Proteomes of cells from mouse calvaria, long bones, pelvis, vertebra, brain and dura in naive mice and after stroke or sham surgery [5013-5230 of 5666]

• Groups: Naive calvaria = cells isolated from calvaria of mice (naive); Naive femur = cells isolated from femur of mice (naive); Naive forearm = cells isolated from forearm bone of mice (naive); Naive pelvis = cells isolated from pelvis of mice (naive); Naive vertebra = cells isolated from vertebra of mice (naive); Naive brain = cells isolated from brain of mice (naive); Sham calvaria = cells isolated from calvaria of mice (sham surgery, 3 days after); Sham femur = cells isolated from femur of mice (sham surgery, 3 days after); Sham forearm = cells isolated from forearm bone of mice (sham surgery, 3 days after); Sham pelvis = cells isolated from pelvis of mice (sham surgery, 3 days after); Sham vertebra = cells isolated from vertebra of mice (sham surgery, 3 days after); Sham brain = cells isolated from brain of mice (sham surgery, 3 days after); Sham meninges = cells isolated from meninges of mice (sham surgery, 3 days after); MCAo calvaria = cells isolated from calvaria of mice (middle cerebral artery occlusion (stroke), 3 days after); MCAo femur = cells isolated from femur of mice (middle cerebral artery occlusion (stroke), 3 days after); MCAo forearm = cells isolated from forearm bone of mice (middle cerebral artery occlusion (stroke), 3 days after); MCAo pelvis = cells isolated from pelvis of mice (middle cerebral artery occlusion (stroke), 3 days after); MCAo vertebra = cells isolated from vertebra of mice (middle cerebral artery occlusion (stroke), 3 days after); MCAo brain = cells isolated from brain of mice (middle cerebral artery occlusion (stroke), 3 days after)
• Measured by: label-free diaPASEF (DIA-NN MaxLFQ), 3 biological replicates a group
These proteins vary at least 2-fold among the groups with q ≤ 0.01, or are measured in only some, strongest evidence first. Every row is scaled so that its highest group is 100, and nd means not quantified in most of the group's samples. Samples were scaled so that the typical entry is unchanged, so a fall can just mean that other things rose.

Gene name	Accession	Naive calvaria	Naive femur	Naive forearm	Naive pelvis	Naive vertebra	Naive brain	Sham calvaria	Sham femur	Sham forearm	Sham pelvis	Sham vertebra	Sham brain	Sham meninges	MCAo calvaria	MCAo femur	MCAo forearm	MCAo pelvis	MCAo vertebra	MCAo brain
Ano8	Q6PB70	nd	nd	nd	nd	nd	100	nd	nd	nd	nd	nd	60	nd	nd	nd	nd	nd	nd	39
Dynlt3	P56387	nd	nd	nd	nd	nd	52	nd	nd	nd	nd	nd	100	nd	nd	nd	nd	nd	nd	43
Tiprl	Q8BH58	71	72	84	80	63	100	86	53	69	64	60	75	48	61	72	76	74	58	79
Tbcc	Q8VCN9	nd	89	77	76	71	62	nd	100	69	83	61	90	nd	nd	62	68	64	38	88
B3gat3	P58158	nd	nd	nd	nd	nd	nd	nd	nd	nd	34	39	55	100	nd	nd	nd	nd	nd	nd
Rapgef1	Q3UHC1	nd	44	55	69	62	95	nd	49	65	74	51	86	nd	nd	nd	60	45	nd	100
Sez6l	Q6P1D5	nd	55	32	49	43	50	nd	56	nd	nd	43	75	nd	nd	nd	75	nd	100	93
Abcc9	P70170	nd	nd	nd	nd	50	100	nd	nd	nd	nd	42	44	nd	nd	nd	nd	nd	54	57
Ubr7	Q8BU04	79	99	100	88	72	nd	nd	87	84	84	61	nd	nd	nd	47	73	66	55	nd
Snx17	Q8BVL3	82	75	79	75	67	87	nd	77	91	71	70	46	nd	nd	40	76	100	76	52
Ceacam1/Ceacam2	P31809	nd	48	53	59	53	nd	nd	95	100	94	92	nd	nd	nd	59	60	36	58	nd
Csf2ra	Q00941	65	77	69	75	69	nd	37	92	79	82	62	100	nd	58	77	77	88	63	78
Apool	Q78IK4	58	47	40	61	84	41	47	45	44	38	90	51	100	69	47	38	47	86	49
Arl11	Q6P3A9	52	71	70	77	61	nd	nd	87	65	63	49	nd	nd	nd	37	100	94	76	nd
Hax1	O35387	nd	47	nd	57	67	100	nd	47	52	57	49	96	nd	nd	nd	nd	nd	nd	78
Evl	P70429	48	76	59	64	46	42	83	58	100	89	63	74	nd	57	60	77	46	51	95
Elfn2	Q68FM6	nd	nd	nd	nd	nd	56	nd	nd	nd	nd	nd	78	nd	nd	nd	nd	nd	nd	100
Trim58	Q5NCC9	91	99	72	100	66	nd	nd	60	80	58	48	nd	nd	nd	65	47	62	56	nd
Ints3	Q7TPD0	79	65	72	74	65	42	96	66	77	71	73	49	100	82	85	83	84	82	nd
Robo1	O89026	79	nd	57	nd	68	100	nd	47	66	63	61	62	nd	nd	52	39	63	65	56
Kalrn	A2CG49	nd	nd	nd	nd	nd	100	nd	nd	nd	nd	44	97	nd	nd	nd	nd	nd	58	72
Galc	P54818	59	54	38	53	47	nd	nd	37	47	52	52	nd	nd	100	nd	37	57	56	nd
Rasa3	Q60790	86	82	100	82	84	92	69	69	72	76	78	76	nd	76	77	89	78	69	45
Strbp	Q91WM1	78	63	70	69	67	nd	nd	82	59	59	40	38	nd	nd	100	73	66	56	49
Gtf2f1	Q3THK3	52	76	68	73	55	nd	52	90	100	80	77	nd	nd	32	85	88	78	61	nd
Usp10	P52479	nd	58	78	63	61	nd	nd	76	86	73	88	41	nd	nd	100	59	82	72	54
Tmx4	Q8C0L0	77	56	61	68	79	100	58	80	95	96	80	74	47	66	91	87	92	87	93
Chdh	Q8BJ64	66	57	66	63	69	nd	100	72	79	77	90	nd	44	91	68	67	79	67	nd
Rit2	P70425	nd	nd	nd	nd	nd	100	nd	nd	nd	nd	nd	35	nd	nd	nd	nd	nd	nd	85
Rbbp5	Q8BX09	100	48	55	60	58	nd	58	53	43	35	35	nd	48	70	51	42	51	34	nd
Os9	Q8K2C7	57	69	63	64	58	44	36	76	60	68	68	70	nd	100	nd	73	67	51	69
Ddx18	Q8K363	64	52	53	56	53	nd	nd	66	61	69	57	nd	nd	42	100	68	70	52	nd
Ttf1	Q62187	55	57	50	49	68	nd	39	48	39	54	44	nd	nd	47	100	77	89	75	nd
Ncapg	E9PWG6	92	91	100	93	71	nd	58	71	62	61	64	nd	nd	47	78	89	88	77	nd
Chkb	O55229	nd	49	58	57	50	100	nd	47	46	42	66	80	nd	77	nd	52	57	61	60
Psmb1	O09061	73	58	70	65	58	57	100	58	62	54	55	46	58	69	44	77	81	67	69
Adgre1	Q61549	78	100	64	77	68	48	nd	75	84	69	75	nd	62	74	71	55	66	70	nd
Actn4	P57780	69	91	87	85	75	84	84	93	100	96	86	77	61	75	49	85	80	60	97
Gins4	Q99LZ3	65	100	82	86	70	nd	nd	71	72	76	51	nd	nd	44	79	58	66	50	nd
Nrxn2	E9Q7X7	nd	nd	nd	nd	nd	88	nd	nd	38	nd	nd	95	nd	nd	nd	nd	nd	nd	100
Ccdc92	Q8VDN4	nd	nd	nd	nd	nd	78	nd	nd	nd	nd	nd	44	nd	nd	nd	nd	nd	nd	100
Mettl26	Q9DCS2	nd	56	47	50	47	57	nd	52	49	37	42	68	nd	100	97	79	66	56	74
Apba1	B2RUJ5	nd	nd	nd	nd	nd	63	nd	nd	nd	nd	nd	100	nd	nd	nd	nd	nd	nd	75
Cacna2d2	Q6PHS9	nd	nd	nd	nd	nd	50	nd	nd	nd	nd	nd	73	nd	nd	nd	nd	nd	nd	100
Gosr2	O35166	58	78	91	72	88	57	62	66	100	79	69	36	66	37	nd	85	69	78	69
Vma22	Q8VE99	38	53	49	51	49	34	nd	60	54	50	41	44	100	46	55	53	47	42	53
Pdrg1	P59048	nd	64	58	81	48	nd	nd	nd	nd	nd	nd	nd	nd	nd	100	46	54	nd	38
Tram1	Q91V04	98	73	82	64	74	nd	77	75	96	79	93	nd	100	nd	70	nd	35	47	nd
Pik3cd	O35904	49	54	66	53	56	nd	nd	75	76	70	56	nd	nd	100	55	70	75	76	nd
Ube2r2	Q6ZWZ2	55	100	85	85	78	48	nd	90	65	70	42	60	nd	69	36	76	63	62	73
Srsf4	Q8VE97	59	54	57	61	48	nd	nd	92	100	79	72	42	nd	nd	65	77	87	57	39
H2-Eb1	P04230	48	98	91	94	100	nd	83	66	57	80	56	nd	89	68	60	45	64	38	nd
Iap	P03975	nd	63	64	64	nd	nd	nd	70	37	38	60	nd	nd	nd	91	100	71	80	nd
Mrpl3	Q99N95	74	44	39	44	59	55	57	35	63	49	54	44	nd	48	100	47	61	66	48
Aplf	Q9D842	nd	83	96	84	100	nd	nd	68	72	67	57	nd	nd	nd	nd	43	nd	40	nd
Cd84	Q18PI6	100	50	35	45	48	nd	nd	50	56	47	42	nd	nd	nd	66	47	58	42	nd
Tbcb	Q9D1E6	52	68	52	64	64	84	39	68	51	48	59	100	nd	90	58	65	58	68	98
Rbm12	Q8R4X3	85	97	100	89	79	nd	nd	87	82	93	61	39	nd	81	89	79	73	70	nd
Poldip2	Q91VA6	80	58	63	65	100	68	62	52	63	67	71	40	91	46	70	51	55	80	46
Dhx30	Q99PU8	nd	41	52	nd	63	67	nd	49	66	84	54	78	nd	nd	100	58	63	76	45
Rimbp2	Q80U40	nd	nd	nd	nd	nd	85	nd	nd	34	nd	nd	76	nd	nd	nd	nd	nd	nd	100
Katnb1	Q8BG40	nd	nd	nd	41	nd	74	nd	nd	nd	nd	100	86	nd	nd	nd	nd	nd	nd	62
Dnajc10	Q9DC23	56	58	59	56	70	49	100	42	48	53	56	56	93	79	65	53	59	59	37
Mettl2	Q8BMK1	nd	62	87	82	47	nd	nd	66	70	100	96	nd	nd	nd	nd	nd	nd	nd	nd
Ptn	P63089	nd	nd	nd	nd	nd	40	nd	nd	nd	nd	nd	100	nd	nd	nd	nd	nd	nd	92
Penk	P22005	nd	nd	nd	nd	nd	49	nd	nd	nd	nd	34	100	nd	nd	nd	nd	nd	nd	78
Tbce	Q8CIV8	nd	94	58	61	63	94	nd	77	62	77	54	86	nd	nd	100	87	81	44	84
Nol9	Q3TZX8	65	39	52	64	50	47	nd	62	48	59	56	nd	nd	nd	71	45	77	100	nd
Coasy	Q9DBL7	33	37	44	43	50	80	nd	42	44	54	55	72	50	41	100	44	48	46	51
Pomgnt2	Q8BW41	nd	nd	nd	nd	47	88	nd	nd	nd	nd	nd	100	70	nd	nd	nd	nd	nd	71
Scarb2	O35114	47	73	64	59	72	48	39	75	57	76	84	73	90	44	56	66	51	57	100
Rgcc	Q9DBX1	nd	100	50	86	48	nd	nd	51	nd	43	39	nd	nd	nd	nd	nd	nd	nd	nd
Apoc1	P34928	nd	51	48	53	100	nd	nd	25	32	42	55	nd	nd	nd	27	28	25	41	nd
Tap2	P36371	89	64	73	64	64	nd	64	55	54	57	64	nd	nd	93	100	82	81	78	nd
Dock3	Q8CIQ7	nd	nd	nd	nd	nd	100	nd	nd	nd	nd	nd	70	nd	nd	nd	nd	nd	nd	53
Gss	P51855	60	77	74	65	63	100	52	49	57	61	43	73	56	57	52	47	64	45	77
Cip2a	Q8BWY9	37	41	36	34	29	nd	31	34	35	33	31	26	nd	100	52	39	33	30	30
Psma8/Psma7	Q9CWH6	89	81	98	97	89	73	68	76	73	64	68	60	47	90	46	71	100	89	61
H2-Q7	P14429	nd	66	71	82	76	nd	100	63	42	56	54	nd	nd	nd	nd	94	86	73	nd
Ubr2	Q6WKZ8	46	69	73	64	65	45	nd	67	97	79	79	79	nd	100	65	71	68	74	nd
Cct7	P80313	85	74	89	78	68	84	69	87	82	68	67	67	46	76	72	100	91	86	69
Golph3l	Q8R088	nd	52	56	63	63	nd	nd	48	51	41	68	nd	nd	nd	100	79	66	39	nd
Palm3	A2TJV2	nd	nd	nd	nd	nd	40	nd	nd	nd	nd	nd	100	nd	nd	nd	nd	nd	nd	89
Luc7l	Q9CYI4	46	75	55	62	61	nd	63	68	100	76	71	36	nd	nd	52	60	51	43	nd
Bloc1s3	Q5U5M8	nd	100	78	89	86	nd	nd	69	72	52	42	nd	nd	nd	nd	61	56	58	75
Nelfe	P19426	nd	100	61	99	66	nd	nd	59	74	80	62	nd	nd	nd	60	54	43	36	nd
Ppp3cc	P48455	nd	nd	nd	nd	nd	100	nd	nd	nd	nd	nd	53	nd	nd	nd	nd	nd	nd	83
Nagk	Q9QZ08	56	48	56	57	53	100	69	54	52	47	53	73	64	62	60	63	54	61	100
Mrpl21	Q9D1N9	100	nd	45	nd	67	86	nd	53	50	38	69	91	nd	nd	nd	41	81	70	82
Brsk1	Q5RJI5	nd	nd	nd	nd	nd	41	nd	nd	nd	nd	nd	100	nd	nd	nd	nd	59	nd	61
Rab32	Q9CZE3	76	73	70	68	73	nd	76	73	79	80	95	nd	42	60	69	81	100	68	79
Mrpl45	Q9D0Q7	100	71	50	48	80	85	nd	56	42	37	56	80	66	70	52	58	62	97	65
Prkcg	P63318	nd	nd	nd	nd	nd	100	nd	nd	nd	nd	nd	100	nd	nd	nd	nd	nd	nd	58
Q8C5K5	Q8C5K5	nd	55	61	37	80	nd	nd	67	73	57	54	nd	nd	nd	nd	52	100	70	nd
Bet1	O35623	57	92	89	67	66	49	nd	57	100	75	82	65	nd	nd	nd	71	56	54	53
Ctsl	P06797	nd	66	52	51	63	49	nd	85	86	100	90	76	nd	nd	37	47	57	69	67
Mtmr2	Q9Z2D1	59	88	100	75	67	94	39	78	86	83	71	52	nd	53	77	69	77	70	48
Mrps24	Q9CQV5	73	39	51	51	87	100	nd	55	65	70	91	75	nd	nd	nd	41	66	91	75
Itga6	Q61739	55	70	83	67	86	52	45	90	68	81	75	61	59	66	100	79	69	76	60
Rundc3a	O08576	nd	nd	nd	nd	nd	100	nd	nd	nd	nd	nd	61	nd	nd	nd	nd	nd	nd	49
Vps33a	Q9D2N9	56	51	49	46	58	100	84	51	56	50	47	74	nd	nd	81	62	59	63	66
Gabrg2	P22723	nd	nd	nd	nd	nd	100	nd	nd	nd	nd	nd	70	nd	nd	nd	nd	nd	nd	53
Smim12	Q78RX3	nd	nd	nd	nd	nd	100	nd	nd	nd	nd	37	96	nd	nd	nd	nd	nd	nd	68
Vcp	Q01853	68	75	85	70	65	78	66	91	83	85	71	87	56	68	42	90	83	72	100
Med30	Q9CQI9	96	100	87	95	81	nd	nd	80	86	95	55	39	nd	nd	99	74	84	70	69
Mettl13	Q91YR5	nd	53	59	58	50	54	nd	44	68	46	48	nd	nd	nd	100	59	57	57	39
Cnot3	Q8K0V4	51	84	54	68	58	100	nd	74	66	64	48	45	nd	47	61	88	48	43	52
Nup58	Q8R332	67	100	95	82	79	44	nd	45	66	74	62	54	nd	87	54	89	80	68	37
Erich1	E9PY43	nd	97	67	55	60	nd	nd	nd	nd	89	100	nd	nd	nd	nd	40	97	nd	nd
Pklr	P53657	77	87	73	69	56	82	61	68	70	60	54	nd	48	62	72	64	57	52	100
Aacs	Q9D2R0	100	55	63	53	52	65	60	61	72	80	64	61	nd	70	74	51	63	82	39
Bcas2	Q9D287	68	91	85	84	67	nd	69	74	68	90	66	nd	nd	94	85	95	100	79	48
Ap3m1	Q9JKC8	84	54	68	54	70	100	59	63	64	63	63	57	nd	61	nd	44	64	76	54
Dpp9	Q8BVG4	64	46	38	40	54	47	100	39	44	55	54	39	nd	66	71	79	50	57	42
Pkhd1	E9PZ36	100	nd	nd	nd	nd	nd	nd	41	nd	91	62	nd	nd	nd	nd	67	53	53	nd
Casp8	O89110	54	58	56	53	47	nd	100	72	67	69	64	nd	nd	82	79	75	76	66	nd
Vamp7	P70280	77	89	73	75	79	100	nd	81	76	94	72	87	nd	48	73	62	66	68	91
Ints10	Q8K2A7	69	53	46	50	42	nd	nd	47	65	70	100	nd	99	nd	100	60	69	69	nd
Rprd2	Q6NXI6	63	91	84	93	74	nd	100	82	94	83	68	nd	nd	42	52	62	59	75	nd
Pigs	Q6PD26	83	57	60	59	62	62	78	53	52	59	59	65	100	75	70	65	79	68	49
Cnot4	Q8BT14	nd	100	72	74	78	nd	nd	88	41	69	48	nd	nd	nd	nd	36	nd	nd	65
Psmd14	O35593	100	64	70	55	69	76	69	75	51	56	46	50	49	73	49	62	61	75	47
Stx8	O88983	43	71	58	63	50	52	nd	74	72	67	57	94	nd	nd	nd	73	52	42	100
Lrrc25	Q8K1T1	77	48	76	68	71	nd	72	55	83	100	66	nd	98	55	41	55	79	56	nd
Golim4	Q8BXA1	43	84	71	73	65	nd	93	93	100	95	99	nd	70	43	89	80	68	69	nd
Mgam	A0A571BF69	63	63	56	62	65	nd	57	72	77	75	71	nd	nd	74	100	71	76	67	nd
Cadps2	Q8BYR5	nd	nd	nd	nd	nd	100	nd	nd	nd	nd	nd	61	nd	nd	nd	nd	nd	nd	62
Pxk	Q8BX57	nd	48	67	nd	nd	nd	nd	42	52	40	41	nd	nd	nd	100	nd	49	nd	nd
Nap1l4	Q78ZA7	67	79	93	77	68	59	60	85	67	64	61	61	40	64	38	78	74	61	100
Bacc1	Q9DCT6	80	100	100	88	77	nd	64	58	75	92	63	nd	44	41	81	72	81	65	nd
Frrs1l	B1AXV0	nd	nd	nd	nd	nd	60	nd	nd	nd	nd	nd	69	nd	nd	nd	nd	nd	nd	100
Nup62	Q63850	78	82	75	100	76	52	52	92	80	88	64	61	51	59	45	72	57	51	47
Pkhd1l1	Q80ZA4	nd	46	40	100	49	38	nd	49	37	nd	39	nd	nd	nd	nd	nd	98	nd	nd
Atp11a	P98197	nd	nd	nd	nd	nd	nd	nd	50	100	72	98	62	nd	nd	nd	nd	nd	nd	nd
Omp	Q64288	nd	nd	nd	nd	nd	nd	nd	nd	nd	nd	nd	nd	100	nd	nd	nd	nd	nd	48
Eloa	Q8CB77	45	81	71	79	56	nd	59	81	100	81	74	nd	nd	nd	71	83	73	49	nd
Washc1	Q8VDD8	45	100	80	80	62	52	nd	85	77	82	58	78	nd	nd	63	61	47	60	85
Emc1	Q8C7X2	85	59	70	61	86	96	49	59	48	63	70	88	100	61	56	75	63	75	70
Ldhd	Q7TNG8	nd	nd	nd	42	100	62	nd	nd	nd	49	87	74	nd	nd	nd	nd	nd	80	82
Gria3	Q9Z2W9	nd	nd	nd	nd	nd	100	nd	nd	nd	nd	19	78	nd	nd	nd	nd	nd	24	60
Nmi	O35309	94	60	69	61	58	nd	nd	60	57	57	46	nd	nd	100	72	64	70	50	nd
Smtnl2	Q8CI12	nd	nd	nd	40	100	nd	nd	nd	nd	nd	43	nd	nd	nd	nd	nd	nd	72	nd
Inhba	Q04998	nd	74	53	100	83	nd	nd	58	47	45	56	nd	nd	nd	98	67	91	60	nd
Cdyl	Q9WTK2	nd	100	97	77	72	nd	nd	57	52	46	49	nd	nd	nd	81	75	71	57	nd
Map4	P27546	63	65	66	71	63	72	60	93	100	78	84	100	91	43	69	68	57	60	83
Ncoa7	Q6DFV7	nd	64	nd	76	nd	83	nd	51	40	nd	nd	100	nd	nd	nd	60	nd	nd	82
Mblac2	Q8BL86	nd	nd	nd	34	100	24	nd	nd	nd	32	74	14	nd	nd	nd	13	16	93	16
Stxbp3	Q60770	78	59	55	49	63	72	94	59	52	68	61	57	100	78	59	61	61	59	41
Heca	Q3V1N5	nd	nd	37	nd	48	nd	nd	81	nd	100	53	62	nd	nd	nd	69	nd	nd	nd
Gpatch8	A2A6A1	nd	47	57	56	76	54	nd	69	84	69	49	nd	nd	nd	100	nd	51	92	66
Lamb2	Q61292	nd	nd	23	nd	43	29	nd	nd	13	nd	30	32	100	nd	nd	19	nd	57	22
Slpi	P97430	48	47	45	53	54	nd	72	92	83	72	100	nd	nd	94	49	92	56	78	nd
Znf592	Q8BHZ4	74	96	55	100	78	nd	63	55	58	55	35	nd	50	65	69	48	39	46	nd
Srcap	A0A087WQ44	38	100	85	55	47	nd	nd	75	99	75	60	nd	nd	nd	52	49	58	74	nd
Capns1	O88456	92	68	62	58	68	69	100	68	66	74	98	66	95	84	48	90	73	68	93
Trafd1	Q3UDK1	nd	50	55	45	44	nd	nd	77	82	74	63	53	nd	nd	100	53	79	60	67
Smpdl3a	P70158	42	54	47	46	56	nd	79	70	91	87	100	43	97	65	88	76	87	67	nd
Trap1	Q9CQN1	65	75	72	73	100	58	63	78	69	82	88	55	52	69	48	83	92	84	57
Mtm1	Q9Z2C5	nd	31	100	81	41	nd	nd	48	64	58	63	nd	nd	33	41	25	25	24	nd
Vars2	Q3U2A8	nd	38	76	63	75	90	nd	nd	nd	46	63	100	nd	nd	nd	46	63	82	77
Fam98a	Q3TJZ6	nd	60	50	nd	83	nd	nd	62	68	61	100	nd	nd	nd	61	38	83	50	42
Cnot1	Q6ZQ08	96	74	78	81	72	56	76	68	64	65	64	61	74	100	87	67	83	75	40
Parl	Q5XJY4	nd	nd	nd	nd	nd	nd	nd	nd	71	62	100	nd	nd	nd	nd	nd	nd	nd	41
Rabif	Q91X96	59	56	61	56	50	64	nd	79	100	86	58	49	nd	48	89	47	64	41	69
Fhip2a	Q8CDM8	100	88	82	76	76	84	nd	71	73	81	72	78	nd	nd	72	75	87	89	45
Ttc13	A0A1L1SSC7	47	nd	nd	23	17	nd	100	37	48	46	73	nd	nd	nd	nd	25	45	24	nd
Plcz1	Q8K4D7	nd	nd	nd	nd	nd	nd	nd	nd	nd	nd	nd	100	nd	nd	nd	nd	nd	nd	59
Kif1c	O35071	nd	47	46	39	47	nd	nd	58	47	43	89	nd	nd	nd	65	93	100	95	nd
Phkg1	P07934	nd	nd	nd	nd	100	72	nd	nd	nd	nd	64	39	nd	nd	nd	nd	nd	90	39
Stk38l	Q7TSE6	nd	nd	100	nd	96	88	nd	52	50	41	41	69	nd	nd	nd	52	64	nd	56
Dynlt1	P51807	78	73	99	69	51	nd	nd	62	54	44	58	nd	nd	76	64	100	88	68	nd
Ubr4	A2AN08	82	63	65	63	61	91	75	63	58	62	47	69	79	75	100	70	64	65	54
Gimap4	Q99JY3	60	61	67	62	53	nd	98	60	81	86	72	nd	nd	80	100	79	86	59	nd
Mrpl37	Q921S7	64	54	49	52	69	61	nd	47	39	40	41	55	61	nd	100	51	50	70	44
Mertk	Q60805	nd	nd	nd	74	67	97	nd	nd	nd	41	41	100	nd	nd	nd	nd	nd	nd	74
Ubash3b	Q8BGG7	nd	69	67	48	nd	93	nd	68	44	53	50	62	nd	nd	nd	74	100	86	78
Tk1	P04184	83	100	95	99	80	nd	88	83	62	67	59	nd	nd	47	96	88	90	63	nd
Nek7	Q9ES74	100	50	67	56	62	59	nd	46	62	68	58	45	nd	nd	68	45	60	78	43
Emc2	Q9CRD2	63	46	48	42	61	63	72	75	50	52	58	82	78	100	69	62	65	65	95
Pes1	Q9EQ61	88	66	77	91	80	nd	55	60	67	79	44	nd	nd	62	63	100	72	69	nd
Trim47	Q8C0E3	nd	56	nd	nd	nd	nd	nd	nd	71	65	nd	nd	nd	nd	nd	50	55	100	42
Usb1	Q91W78	nd	nd	41	46	nd	nd	nd	62	68	64	48	nd	nd	nd	100	46	64	nd	nd
Ralgapa2	A3KGS3	nd	43	35	41	29	75	nd	80	100	60	87	nd	nd	nd	98	99	91	nd	nd
Cdc34	Q8CFI2	80	68	58	58	66	100	58	47	38	37	33	39	nd	nd	67	48	43	53	96
Rabggtb	P53612	nd	nd	nd	nd	nd	31	nd	nd	nd	nd	nd	100	nd	nd	nd	nd	nd	nd	30
Igsf6	P0C6B7	nd	62	63	71	76	nd	76	86	98	89	100	nd	nd	68	42	59	66	72	nd
Znf516	Q7TSH3	nd	54	88	71	70	93	nd	48	53	64	53	100	nd	nd	nd	58	49	88	95
Acaca	Q5SWU9	61	54	56	57	62	100	nd	63	50	64	54	81	nd	80	51	52	57	51	48
Gimap9	G3X987	nd	51	59	40	nd	nd	nd	57	86	50	42	nd	nd	nd	78	75	92	100	nd
Stxbp5l	Q5DQR4	nd	40	nd	nd	nd	97	nd	nd	nd	nd	nd	89	nd	nd	nd	nd	nd	nd	100
Prepl	Q8C167	nd	nd	nd	nd	nd	100	nd	nd	nd	71	58	99	nd	nd	nd	nd	nd	nd	98
S1pr1	O08530	nd	nd	nd	nd	nd	100	nd	nd	nd	nd	nd	90	nd	nd	nd	nd	nd	nd	42
Ptprz1	B9EKR1	nd	nd	nd	nd	nd	56	nd	nd	nd	nd	nd	67	nd	35	nd	nd	nd	nd	100
Igsf3	Q6ZQA6	nd	nd	nd	nd	nd	72	nd	nd	nd	nd	nd	100	nd	nd	nd	nd	nd	nd	42
Nsmce3	Q9CPR8	79	82	95	84	100	nd	nd	68	70	65	46	nd	nd	nd	72	79	94	74	nd
Ythdf2	Q91YT7	nd	87	65	70	56	nd	nd	96	69	43	56	nd	nd	nd	81	95	100	nd	nd
Clgn	P52194	59	44	52	49	58	70	47	78	65	68	67	56	47	nd	nd	46	56	57	100
Rpap3	Q9D706	79	90	73	74	66	43	54	75	80	69	49	52	nd	nd	100	72	55	59	53
Selenoh	Q3UQA7	87	94	92	100	81	nd	57	83	65	98	50	nd	nd	66	67	84	95	65	nd
Nt5c3b	Q3UFY7	75	91	100	95	70	76	nd	94	78	68	49	64	nd	71	85	76	84	59	71
Itgal	P24063	93	84	91	85	82	nd	96	85	85	99	100	nd	nd	68	83	94	89	72	nd
Nav3	Q80TN7	nd	nd	nd	nd	nd	33	nd	nd	nd	nd	nd	20	nd	nd	nd	nd	nd	nd	100
Osbpl9	A2A8Z1	76	65	80	78	74	56	nd	85	62	73	69	43	40	72	98	99	90	100	39
Timm50	Q9D880	61	85	68	74	100	75	69	81	67	76	94	94	97	80	41	95	100	96	98
Gtf2b	P62915	91	85	76	82	67	nd	68	100	77	87	57	nd	nd	84	62	78	88	61	nd
Chrna4	O70174	nd	nd	nd	nd	nd	49	nd	66	53	72	85	53	nd	nd	nd	57	100	nd	40
Osgep	Q8BWU5	91	59	66	68	49	nd	nd	85	69	57	52	nd	nd	100	51	63	78	63	45
Ep400	Q8CHI8	nd	99	94	83	89	61	nd	91	84	98	79	nd	nd	55	82	82	100	50	nd
Lrrc20	Q8CI70	54	100	85	89	75	46	nd	56	64	62	47	47	nd	nd	50	51	54	48	58
Kpna6/Kpna1	O35345	57	47	65	55	63	66	76	53	64	59	40	72	66	65	55	74	74	72	100
Sbno2	Q7TNB8	nd	50	56	44	52	32	nd	98	62	61	69	nd	nd	nd	51	81	85	100	nd
Cbs	Q91WT9	nd	nd	nd	nd	nd	100	nd	nd	nd	nd	nd	73	nd	nd	nd	nd	nd	nd	62
Zdhhc17	Q80TN5	nd	nd	nd	nd	nd	76	nd	nd	41	nd	58	100	nd	nd	nd	nd	nd	nd	nd
Mphosph8	Q3TYA6	nd	75	62	56	nd	nd	nd	63	54	74	57	nd	nd	nd	100	49	81	nd	37
Scn3a/Scn2a/Scn9a	A2ASI5	nd	nd	nd	nd	nd	45	nd	nd	nd	nd	nd	100	nd	nd	nd	nd	nd	nd	52
Psme3ip1	Q91WE2	100	72	52	63	39	nd	nd	98	91	79	62	nd	nd	nd	70	76	51	46	nd
Pcm1	Q9R0L6	nd	92	99	98	91	nd	nd	81	70	100	67	64	nd	nd	80	88	85	66	45
Elp1	Q7TT37	86	55	72	66	55	67	67	65	50	59	55	61	nd	95	100	70	81	66	50